# Human plasma fatty acids and bile acids over time on vegan, omnivore and exclusive enteral nutrition diets with gut microbiota depletion

Healthy adults ate their habitual vegan diet, a controlled omnivore diet, or a fibre-free enteral formula (Modulen). Plasma was sampled at baseline, on day 5, and on days 9, 12 and 15. Those later samples followed oral vancomycin and neomycin plus a polyethylene glycol bowel purge, which depleted the gut bacteria. Secondary bile acids such as deoxycholic acid are made only by gut bacteria, from primary bile acids secreted by the liver. Free fatty acids, bile acids and related metabolites were measured by C18 reversed-phase LC-MS in negative ion mode.

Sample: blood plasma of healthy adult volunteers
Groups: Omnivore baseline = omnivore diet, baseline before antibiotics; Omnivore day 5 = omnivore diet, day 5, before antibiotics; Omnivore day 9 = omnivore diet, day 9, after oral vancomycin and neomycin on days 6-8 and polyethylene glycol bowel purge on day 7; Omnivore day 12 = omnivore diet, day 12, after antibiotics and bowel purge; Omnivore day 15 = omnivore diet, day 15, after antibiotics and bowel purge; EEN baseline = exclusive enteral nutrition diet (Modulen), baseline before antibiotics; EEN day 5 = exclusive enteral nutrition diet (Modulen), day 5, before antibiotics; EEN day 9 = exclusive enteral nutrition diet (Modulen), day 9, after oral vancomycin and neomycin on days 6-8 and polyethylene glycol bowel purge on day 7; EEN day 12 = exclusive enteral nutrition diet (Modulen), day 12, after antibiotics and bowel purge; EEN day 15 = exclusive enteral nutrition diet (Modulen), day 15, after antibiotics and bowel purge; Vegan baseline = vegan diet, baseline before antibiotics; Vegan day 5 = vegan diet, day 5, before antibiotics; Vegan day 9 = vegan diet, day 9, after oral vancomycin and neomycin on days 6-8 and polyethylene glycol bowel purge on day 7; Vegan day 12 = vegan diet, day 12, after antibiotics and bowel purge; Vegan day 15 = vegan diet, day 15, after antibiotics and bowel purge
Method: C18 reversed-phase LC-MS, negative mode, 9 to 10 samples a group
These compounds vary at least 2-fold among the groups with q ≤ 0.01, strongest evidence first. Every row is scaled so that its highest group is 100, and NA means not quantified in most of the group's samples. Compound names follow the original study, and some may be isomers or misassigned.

Metabolite	Omnivore baseline	Omnivore day 5	Omnivore day 9	Omnivore day 12	Omnivore day 15	EEN baseline	EEN day 5	EEN day 9	EEN day 12	EEN day 15	Vegan baseline	Vegan day 5	Vegan day 9	Vegan day 12	Vegan day 15
Deoxycholic acid	86	86	1	5	9	100	80	<1	<1	<1	74	66	1	8	3
Sebacic acid	2	1	2	1	1	1	2	100	2	3	1	1	2	1	1
Glycodeoxycholic acid	74	82	74	6	17	42	47	22	<1	<1	100	46	18	24	6
Capric acid	6	6	8	6	5	6	18	100	21	20	5	5	6	5	5
Phytanic acid	21	18	18	24	20	23	83	100	93	79	9	10	8	8	8
Taurodeoxycholic acid	24	46	100	8	15	23	41	40	2	<1	42	28	18	11	4
Chenodeoxycholic acid	68	42	4	28	100	41	5	2	3	7	21	17	3	67	68
3-Hydroxyoctanoic acid	31	33	100	29	32	30	23	66	15	18	49	38	66	42	36
Eicosanedioic acid	50	30	21	18	20	47	28	20	22	21	68	69	56	44	100
Glycoursodeoxycholic acid	37	25	49	16	100	21	21	33	2	1	12	10	7	24	37
17-Methyloctadecanoic acid	75	71	62	69	64	81	92	88	92	100	32	34	35	28	24
9,10-DiHOME	51	48	100	37	46	34	32	51	24	21	79	76	98	98	64
Theophylline	56	25	15	11	16	46	9	8	9	9	100	62	39	95	82
Margaric acid	83	88	79	79	66	89	96	100	89	92	52	49	52	48	39
3-Hydroxydecanoic acid	44	46	100	28	38	46	33	69	19	33	54	50	70	43	38
4-Hydroxyphenylacetic acid	39	41	25	69	63	35	27	19	18	20	37	32	19	100	95
Cholic acid	60	20	10	25	53	26	6	16	13	17	24	20	20	67	100
Dodecanedioic acid	36	32	34	30	31	33	32	100	31	34	34	35	41	33	34
FA 19:1	68	72	66	67	51	84	91	100	83	91	51	49	61	47	30
Myristoleic acid	70	62	47	62	35	67	93	100	71	90	27	34	36	25	22
Glycocholic acid	27	12	52	14	29	14	9	100	29	25	30	35	57	93	42
alpha-Linolenic acid	68	63	53	46	35	68	53	47	33	43	86	88	100	91	50
13-HODE	57	56	100	46	47	47	47	52	41	46	50	55	66	65	49
Taurocholic acid	17	15	93	16	35	17	14	100	32	40	22	20	36	34	17
Glycochenodeoxycholic acid	44	31	100	21	49	18	14	72	22	31	30	31	44	66	70
Eicosenoic acid	52	59	55	57	40	67	51	47	46	53	79	86	100	71	51
4-Hydroxystyrene	90	87	63	56	66	73	43	43	44	48	100	98	43	68	69
Taurochenodeoxycholic acid	31	22	100	21	50	21	26	71	23	34	48	34	45	41	40
Pregnenolone sulfate	61	71	70	45	72	52	39	49	41	35	82	72	70	84	100
gamma-Linolenic acid	82	75	53	60	41	96	84	74	65	92	88	91	100	93	56
Adrenic acid	76	72	46	63	53	100	82	79	64	79	65	64	63	61	42
DHA	92	82	59	70	57	93	100	84	73	82	64	63	52	48	45
Arachidic acid	69	67	74	67	58	50	63	64	54	64	73	70	100	70	59
Palmitoleic acid	72	83	51	73	52	94	88	70	69	100	63	75	78	60	45

Deoxycholic acid nearly disappears from day 9 in all three diet arms and stays low through day 15, reflecting loss of the bacteria that make it. Phytanic acid and 17-methyloctadecanoic acid, both branched-chain fatty acids from ruminant fat, are lowest in vegans. The spikes in sebacic, capric and dodecanedioic acid at a single formula-arm time point may reflect one or a few participants.